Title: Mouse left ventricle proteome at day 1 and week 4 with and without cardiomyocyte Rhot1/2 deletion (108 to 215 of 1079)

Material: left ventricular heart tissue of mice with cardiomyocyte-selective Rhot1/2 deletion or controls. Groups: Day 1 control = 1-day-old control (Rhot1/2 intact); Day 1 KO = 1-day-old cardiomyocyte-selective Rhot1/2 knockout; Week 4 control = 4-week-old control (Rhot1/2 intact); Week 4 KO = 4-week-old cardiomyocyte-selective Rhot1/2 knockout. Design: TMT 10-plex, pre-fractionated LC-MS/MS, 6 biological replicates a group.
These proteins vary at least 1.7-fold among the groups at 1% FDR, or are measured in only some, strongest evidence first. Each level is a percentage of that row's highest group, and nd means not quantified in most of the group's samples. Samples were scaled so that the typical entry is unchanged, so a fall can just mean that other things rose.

{"gene": "Top2b", "description": "DNA topoisomerase 2-beta", "Day 1 control": 29, "Day 1 KO": 24, "Week 4 control": 100, "Week 4 KO": 73}
{"gene": "Ndufs6", "description": "NADH dehydrogenase [ubiquinone] iron-sulfur protein 6, mitochondrial", "Day 1 control": 31, "Day 1 KO": 27, "Week 4 control": 100, "Week 4 KO": 69}
{"gene": "Mtfp1", "description": "Mitochondrial fission process protein 1", "Day 1 control": 27, "Day 1 KO": 29, "Week 4 control": 100, "Week 4 KO": 90}
{"gene": "Ogdh", "description": "2-oxoglutarate dehydrogenase complex component E1", "Day 1 control": 31, "Day 1 KO": 31, "Week 4 control": 97, "Week 4 KO": 100}
{"gene": "Acadm", "description": "Medium-chain specific acyl-CoA dehydrogenase, mitochondrial", "Day 1 control": 30, "Day 1 KO": 30, "Week 4 control": 100, "Week 4 KO": 91}
{"gene": "Mpc2", "description": "Mitochondrial pyruvate carrier 2", "Day 1 control": 23, "Day 1 KO": 24, "Week 4 control": 92, "Week 4 KO": 100}
{"gene": "Pdhb", "description": "Pyruvate dehydrogenase E1 component subunit beta, mitochondrial", "Day 1 control": 30, "Day 1 KO": 29, "Week 4 control": 99, "Week 4 KO": 100}
{"gene": "Crat", "description": "Carnitine O-acetyltransferase", "Day 1 control": 29, "Day 1 KO": 30, "Week 4 control": 100, "Week 4 KO": 100}
{"gene": "Etfb", "description": "Electron transfer flavoprotein subunit beta", "Day 1 control": 25, "Day 1 KO": 24, "Week 4 control": 100, "Week 4 KO": 93}
{"gene": "Slc3a2", "description": "Amino acid transporter heavy chain SLC3A2", "Day 1 control": 50, "Day 1 KO": 100, "Week 4 control": 24, "Week 4 KO": 31}
{"gene": "Ncam1", "description": "Neural cell adhesion molecule 1", "Day 1 control": 100, "Day 1 KO": 98, "Week 4 control": 26, "Week 4 KO": 27}
{"gene": "Tnni1", "description": "Troponin I, slow skeletal muscle", "Day 1 control": 100, "Day 1 KO": 86, "Week 4 control": 20, "Week 4 KO": 20}
{"gene": "Uqcrfs1", "description": "Cytochrome b-c1 complex subunit Rieske, mitochondrial", "Day 1 control": 31, "Day 1 KO": 27, "Week 4 control": 100, "Week 4 KO": 84}
{"gene": "Mccc2", "description": "Methylcrotonoyl-CoA carboxylase beta chain, mitochondrial", "Day 1 control": 31, "Day 1 KO": 30, "Week 4 control": 100, "Week 4 KO": 87}
{"gene": "Sdhaf1", "description": "Succinate dehydrogenase assembly factor 1, mitochondrial", "Day 1 control": 26, "Day 1 KO": 24, "Week 4 control": 100, "Week 4 KO": 95}
{"gene": "Letm1", "description": "Mitochondrial proton/calcium exchanger protein", "Day 1 control": 33, "Day 1 KO": 34, "Week 4 control": 86, "Week 4 KO": 100}
{"gene": "Tmsb10", "description": "Thymosin beta-10", "Day 1 control": 100, "Day 1 KO": 98, "Week 4 control": 18, "Week 4 KO": 22}
{"gene": "Ndufa10", "description": "NADH dehydrogenase [ubiquinone] 1 alpha subcomplex subunit 10, mitochondrial", "Day 1 control": 33, "Day 1 KO": 26, "Week 4 control": 100, "Week 4 KO": 57}
{"gene": "Limch1", "description": "LIM and calponin homology domains-containing protein 1", "Day 1 control": 29, "Day 1 KO": 29, "Week 4 control": 100, "Week 4 KO": 81}
{"gene": "Uqcrc1", "description": "Cytochrome b-c1 complex subunit 1, mitochondrial", "Day 1 control": 31, "Day 1 KO": 28, "Week 4 control": 100, "Week 4 KO": 89}
{"gene": "Ngp", "description": "Neutrophilic granule protein", "Day 1 control": 91, "Day 1 KO": 100, "Week 4 control": 14, "Week 4 KO": 11}
{"gene": "Prdx3", "description": "Thioredoxin-dependent peroxide reductase, mitochondrial", "Day 1 control": 30, "Day 1 KO": 30, "Week 4 control": 97, "Week 4 KO": 100}
{"gene": "Tmem143", "description": "Transmembrane protein 143", "Day 1 control": 25, "Day 1 KO": 26, "Week 4 control": 100, "Week 4 KO": 85}
{"gene": "Hsdl2", "description": "Hydroxysteroid dehydrogenase-like protein 2", "Day 1 control": 30, "Day 1 KO": 29, "Week 4 control": 96, "Week 4 KO": 100}
{"gene": "Pdha1", "description": "Pyruvate dehydrogenase E1 component subunit alpha, somatic form, mitochondrial", "Day 1 control": 30, "Day 1 KO": 29, "Week 4 control": 98, "Week 4 KO": 100}
{"gene": "Aldh6a1", "description": "Methylmalonate-semialdehyde/malonate-semialdehyde dehydrogenase [acylating], mitochondrial", "Day 1 control": 32, "Day 1 KO": 31, "Week 4 control": 100, "Week 4 KO": 87}
{"gene": "Dlat", "description": "Dihydrolipoyllysine-residue acetyltransferase component of pyruvate dehydrogenase complex, mitochondrial", "Day 1 control": 33, "Day 1 KO": 33, "Week 4 control": 98, "Week 4 KO": 100}
{"gene": "Hbb-y", "description": "Hemoglobin subunit epsilon-Y2", "Day 1 control": 100, "Day 1 KO": 98, "Week 4 control": 13, "Week 4 KO": 15}
{"gene": "Fbp2", "description": "Fructose-1,6-bisphosphatase isozyme 2", "Day 1 control": 16, "Day 1 KO": 16, "Week 4 control": 100, "Week 4 KO": 72}
{"gene": "Gc", "description": "Vitamin D-binding protein", "Day 1 control": 24, "Day 1 KO": 21, "Week 4 control": 100, "Week 4 KO": 76}
{"gene": "Nudt8", "description": "Mitochondrial coenzyme A diphosphatase NUDT8", "Day 1 control": 24, "Day 1 KO": 26, "Week 4 control": 84, "Week 4 KO": 100}
{"gene": "Dglucy", "description": "D-glutamate cyclase, mitochondrial", "Day 1 control": 24, "Day 1 KO": 23, "Week 4 control": 100, "Week 4 KO": 89}
{"gene": "Ndufb10", "description": "NADH dehydrogenase [ubiquinone] 1 beta subcomplex subunit 10", "Day 1 control": 34, "Day 1 KO": 29, "Week 4 control": 100, "Week 4 KO": 62}
{"gene": "Mlycd", "description": "Malonyl-CoA decarboxylase, mitochondrial", "Day 1 control": 32, "Day 1 KO": 34, "Week 4 control": 100, "Week 4 KO": 94}
{"gene": "Auh", "description": "Methylglutaconyl-CoA hydratase, mitochondrial", "Day 1 control": 31, "Day 1 KO": 30, "Week 4 control": 95, "Week 4 KO": 100}
{"gene": "Cisd1", "description": "CDGSH iron-sulfur domain-containing protein 1", "Day 1 control": 33, "Day 1 KO": 36, "Week 4 control": 95, "Week 4 KO": 100}
{"gene": "F13a1", "description": "Coagulation factor XIII A chain", "Day 1 control": 23, "Day 1 KO": 24, "Week 4 control": 100, "Week 4 KO": 96}
{"gene": "Vwa8", "description": "von Willebrand factor A domain-containing protein 8", "Day 1 control": 33, "Day 1 KO": 34, "Week 4 control": 94, "Week 4 KO": 100}
{"gene": "Igf2bp2", "description": "Insulin-like growth factor 2 mRNA-binding protein 2", "Day 1 control": 85, "Day 1 KO": 100, "Week 4 control": 26, "Week 4 KO": 32}
{"gene": "Ndufb8", "description": "NADH dehydrogenase [ubiquinone] 1 beta subcomplex subunit 8, mitochondrial", "Day 1 control": 34, "Day 1 KO": 29, "Week 4 control": 100, "Week 4 KO": 61}
{"gene": "Sgca", "description": "Alpha-sarcoglycan", "Day 1 control": 24, "Day 1 KO": 25, "Week 4 control": 100, "Week 4 KO": 89}
{"gene": "Fhl2", "description": "Four and a half LIM domains protein 2", "Day 1 control": 24, "Day 1 KO": 21, "Week 4 control": 100, "Week 4 KO": 58}
{"gene": "Atp5pb", "description": "ATP synthase peripheral stalk subunit b, mitochondrial", "Day 1 control": 30, "Day 1 KO": 31, "Week 4 control": 100, "Week 4 KO": 90}
{"gene": "Ndufs2", "description": "NADH dehydrogenase [ubiquinone] iron-sulfur protein 2, mitochondrial", "Day 1 control": 36, "Day 1 KO": 31, "Week 4 control": 100, "Week 4 KO": 64}
{"gene": "Marcksl1", "description": "MARCKS-related protein", "Day 1 control": 100, "Day 1 KO": 93, "Week 4 control": 17, "Week 4 KO": 16}
{"gene": "Cox4i1", "description": "Cytochrome c oxidase subunit 4 isoform 1, mitochondrial", "Day 1 control": 31, "Day 1 KO": 27, "Week 4 control": 100, "Week 4 KO": 79}
{"gene": "Q8VE95", "description": "UPF0598 protein C8orf82 homolog", "Day 1 control": 29, "Day 1 KO": 30, "Week 4 control": 90, "Week 4 KO": 100}
{"gene": "Cbx5", "description": "Chromobox protein homolog 5", "Day 1 control": 100, "Day 1 KO": 94, "Week 4 control": 25, "Week 4 KO": 25}
{"gene": "Ndufs5", "description": "NADH dehydrogenase [ubiquinone] iron-sulfur protein 5", "Day 1 control": 31, "Day 1 KO": 29, "Week 4 control": 100, "Week 4 KO": 65}
{"gene": "Atp5f1b", "description": "ATP synthase F(1) complex catalytic subunit beta, mitochondrial", "Day 1 control": 31, "Day 1 KO": 31, "Week 4 control": 100, "Week 4 KO": 94}
{"gene": "Ndufa13", "description": "NADH dehydrogenase [ubiquinone] 1 alpha subcomplex subunit 13", "Day 1 control": 33, "Day 1 KO": 29, "Week 4 control": 100, "Week 4 KO": 64}
{"gene": "Slc25a11", "description": "Mitochondrial 2-oxoglutarate/malate carrier protein", "Day 1 control": 27, "Day 1 KO": 27, "Week 4 control": 100, "Week 4 KO": 94}
{"gene": "Gstk1", "description": "Glutathione S-transferase kappa 1", "Day 1 control": 28, "Day 1 KO": 29, "Week 4 control": 100, "Week 4 KO": 80}
{"gene": "Ndufa12", "description": "NADH dehydrogenase [ubiquinone] 1 alpha subcomplex subunit 12", "Day 1 control": 34, "Day 1 KO": 28, "Week 4 control": 100, "Week 4 KO": 61}
{"gene": "Ndufb1", "description": "NADH dehydrogenase [ubiquinone] 1 beta subcomplex subunit 1", "Day 1 control": 29, "Day 1 KO": 25, "Week 4 control": 100, "Week 4 KO": 63}
{"gene": "Mdh2", "description": "Malate dehydrogenase, mitochondrial", "Day 1 control": 31, "Day 1 KO": 30, "Week 4 control": 100, "Week 4 KO": 95}
{"gene": "Akr1b1", "description": "Aldo-keto reductase family 1 member B1", "Day 1 control": 37, "Day 1 KO": 36, "Week 4 control": 100, "Week 4 KO": 88}
{"gene": "Q8CDN1", "description": "Uncharacterized protein C3orf20 homolog", "Day 1 control": 34, "Day 1 KO": 31, "Week 4 control": 93, "Week 4 KO": 100}
{"gene": "Hprt1", "description": "Hypoxanthine-guanine phosphoribosyltransferase", "Day 1 control": 100, "Day 1 KO": 97, "Week 4 control": 34, "Week 4 KO": 37}
{"gene": "Hibch", "description": "3-hydroxyisobutyryl-CoA hydrolase, mitochondrial", "Day 1 control": 30, "Day 1 KO": 30, "Week 4 control": 92, "Week 4 KO": 100}
{"gene": "Plin4", "description": "Perilipin-4", "Day 1 control": 29, "Day 1 KO": 29, "Week 4 control": 100, "Week 4 KO": 91}
{"gene": "Aco2", "description": "Aconitate hydratase, mitochondrial", "Day 1 control": 32, "Day 1 KO": 32, "Week 4 control": 96, "Week 4 KO": 100}
{"gene": "Gpd1l", "description": "Glycerol-3-phosphate dehydrogenase 1-like protein", "Day 1 control": 35, "Day 1 KO": 36, "Week 4 control": 97, "Week 4 KO": 100}
{"gene": "Apoa2", "description": "Apolipoprotein A-II", "Day 1 control": 18, "Day 1 KO": 20, "Week 4 control": 100, "Week 4 KO": 83}
{"gene": "Serpina1d", "description": "Alpha-1-antitrypsin 1-4", "Day 1 control": 25, "Day 1 KO": 26, "Week 4 control": 100, "Week 4 KO": 84}
{"gene": "Mcm3", "description": "DNA replication licensing factor MCM3", "Day 1 control": 100, "Day 1 KO": 93, "Week 4 control": 23, "Week 4 KO": 26}
{"gene": "Adipoq", "description": "Adiponectin", "Day 1 control": 28, "Day 1 KO": 30, "Week 4 control": 100, "Week 4 KO": 92}
{"gene": "Ndufa3", "description": "NADH dehydrogenase [ubiquinone] 1 alpha subcomplex subunit 3", "Day 1 control": 28, "Day 1 KO": 22, "Week 4 control": 100, "Week 4 KO": 52}
{"gene": "Chchd3", "description": "MICOS complex subunit Mic19", "Day 1 control": 32, "Day 1 KO": 32, "Week 4 control": 100, "Week 4 KO": 93}
{"gene": "Fbn2", "description": "Fibrillin-2", "Day 1 control": 98, "Day 1 KO": 100, "Week 4 control": 27, "Week 4 KO": 28}
{"gene": "Got2", "description": "Aspartate aminotransferase, mitochondrial", "Day 1 control": 33, "Day 1 KO": 32, "Week 4 control": 100, "Week 4 KO": 90}
{"gene": "Cbx3", "description": "Chromobox protein homolog 3", "Day 1 control": 100, "Day 1 KO": 91, "Week 4 control": 32, "Week 4 KO": 35}
{"gene": "Uqcrc2", "description": "Cytochrome b-c1 complex subunit 2, mitochondrial", "Day 1 control": 32, "Day 1 KO": 28, "Week 4 control": 100, "Week 4 KO": 83}
{"gene": "Bphl", "description": "Serine hydrolase BPHL", "Day 1 control": 41, "Day 1 KO": 35, "Week 4 control": 100, "Week 4 KO": 100}
{"gene": "Set", "description": "Protein SET", "Day 1 control": 100, "Day 1 KO": 90, "Week 4 control": 30, "Week 4 KO": 30}
{"gene": "Srl", "description": "Sarcalumenin", "Day 1 control": 34, "Day 1 KO": 33, "Week 4 control": 100, "Week 4 KO": 90}
{"gene": "Fh", "description": "Fumarate hydratase, mitochondrial", "Day 1 control": 36, "Day 1 KO": 34, "Week 4 control": 100, "Week 4 KO": 90}
{"gene": "Hnrnpa1", "description": "Heterogeneous nuclear ribonucleoprotein A1", "Day 1 control": 100, "Day 1 KO": 95, "Week 4 control": 33, "Week 4 KO": 32}
{"gene": "Cpt1b", "description": "Carnitine O-palmitoyltransferase 1, muscle isoform", "Day 1 control": 33, "Day 1 KO": 36, "Week 4 control": 94, "Week 4 KO": 100}
{"gene": "Ndufb9", "description": "NADH dehydrogenase [ubiquinone] 1 beta subcomplex subunit 9", "Day 1 control": 37, "Day 1 KO": 31, "Week 4 control": 100, "Week 4 KO": 63}
{"gene": "Atp5mg", "description": "ATP synthase F(0) complex subunit g, mitochondrial", "Day 1 control": 30, "Day 1 KO": 31, "Week 4 control": 100, "Week 4 KO": 92}
{"gene": "Tpm1", "description": "Tropomyosin alpha-1 chain", "Day 1 control": 34, "Day 1 KO": 34, "Week 4 control": 100, "Week 4 KO": 90}
{"gene": "Idh3a", "description": "Isocitrate dehydrogenase [NAD] subunit alpha, mitochondrial", "Day 1 control": 34, "Day 1 KO": 34, "Week 4 control": 100, "Week 4 KO": 94}
{"gene": "Art3", "description": "Ecto-ADP-ribosyltransferase 3", "Day 1 control": 30, "Day 1 KO": 27, "Week 4 control": 100, "Week 4 KO": 74}
{"gene": "Acat1", "description": "Acetyl-CoA acetyltransferase, mitochondrial", "Day 1 control": 35, "Day 1 KO": 33, "Week 4 control": 100, "Week 4 KO": 84}
{"gene": "Upp1", "description": "Uridine phosphorylase 1", "Day 1 control": 88, "Day 1 KO": 100, "Week 4 control": 31, "Week 4 KO": 44}
{"gene": "Ndufb3", "description": "NADH dehydrogenase [ubiquinone] 1 beta subcomplex subunit 3", "Day 1 control": 35, "Day 1 KO": 30, "Week 4 control": 100, "Week 4 KO": 65}
{"gene": "Clu", "description": "Clusterin", "Day 1 control": 29, "Day 1 KO": 31, "Week 4 control": 100, "Week 4 KO": 92}
{"gene": "Cacna2d1", "description": "Voltage-dependent calcium channel subunit alpha-2/delta-1", "Day 1 control": 31, "Day 1 KO": 32, "Week 4 control": 100, "Week 4 KO": 77}
{"gene": "Pccb", "description": "Propionyl-CoA carboxylase beta chain, mitochondrial", "Day 1 control": 33, "Day 1 KO": 35, "Week 4 control": 100, "Week 4 KO": 100}
{"gene": "Mpc1", "description": "Mitochondrial pyruvate carrier 1", "Day 1 control": 33, "Day 1 KO": 33, "Week 4 control": 94, "Week 4 KO": 100}
{"gene": "Uqcrh", "description": "Cytochrome b-c1 complex subunit 6, mitochondrial", "Day 1 control": 32, "Day 1 KO": 32, "Week 4 control": 100, "Week 4 KO": 93}
{"gene": "Arl3", "description": "ADP-ribosylation factor-like protein 3", "Day 1 control": 100, "Day 1 KO": 100, "Week 4 control": 32, "Week 4 KO": 35}
{"gene": "Psat1", "description": "Phosphoserine aminotransferase", "Day 1 control": 83, "Day 1 KO": 100, "Week 4 control": 20, "Week 4 KO": 25}
{"gene": "Dpysl3", "description": "Dihydropyrimidinase-related protein 3", "Day 1 control": 100, "Day 1 KO": 94, "Week 4 control": 36, "Week 4 KO": 38}
{"gene": "Phgdh", "description": "D-3-phosphoglycerate dehydrogenase", "Day 1 control": 44, "Day 1 KO": 100, "Week 4 control": 17, "Week 4 KO": 23}
{"gene": "Ddx39a", "description": "ATP-dependent RNA helicase DDX39A", "Day 1 control": 100, "Day 1 KO": 96, "Week 4 control": 31, "Week 4 KO": 40}
{"gene": "Ndufv2", "description": "NADH dehydrogenase [ubiquinone] flavoprotein 2, mitochondrial", "Day 1 control": 34, "Day 1 KO": 32, "Week 4 control": 100, "Week 4 KO": 62}
{"gene": "Tns2", "description": "Tensin-2", "Day 1 control": 29, "Day 1 KO": 23, "Week 4 control": 100, "Week 4 KO": 63}
{"gene": "Cs", "description": "Citrate synthase, mitochondrial", "Day 1 control": 33, "Day 1 KO": 33, "Week 4 control": 100, "Week 4 KO": 97}
{"gene": "Trdn", "description": "Triadin", "Day 1 control": 34, "Day 1 KO": 32, "Week 4 control": 100, "Week 4 KO": 88}
{"gene": "Tnnc1", "description": "Troponin C, slow skeletal and cardiac muscles", "Day 1 control": 34, "Day 1 KO": 34, "Week 4 control": 100, "Week 4 KO": 89}
{"gene": "Mtnd1", "description": "NADH-ubiquinone oxidoreductase chain 1", "Day 1 control": 33, "Day 1 KO": 28, "Week 4 control": 100, "Week 4 KO": 62}
{"gene": "Gda", "description": "Guanine deaminase", "Day 1 control": 18, "Day 1 KO": 19, "Week 4 control": 100, "Week 4 KO": 99}
{"gene": "Aldh4a1", "description": "Delta-1-pyrroline-5-carboxylate dehydrogenase, mitochondrial", "Day 1 control": 36, "Day 1 KO": 34, "Week 4 control": 96, "Week 4 KO": 100}
{"gene": "Pcca", "description": "Propionyl-CoA carboxylase alpha chain, mitochondrial", "Day 1 control": 36, "Day 1 KO": 37, "Week 4 control": 100, "Week 4 KO": 99}
{"gene": "Acyp2", "description": "Acylphosphatase-2", "Day 1 control": 36, "Day 1 KO": 36, "Week 4 control": 100, "Week 4 KO": 96}
{"gene": "Fabp3", "description": "Fatty acid-binding protein, heart", "Day 1 control": 22, "Day 1 KO": 20, "Week 4 control": 95, "Week 4 KO": 100}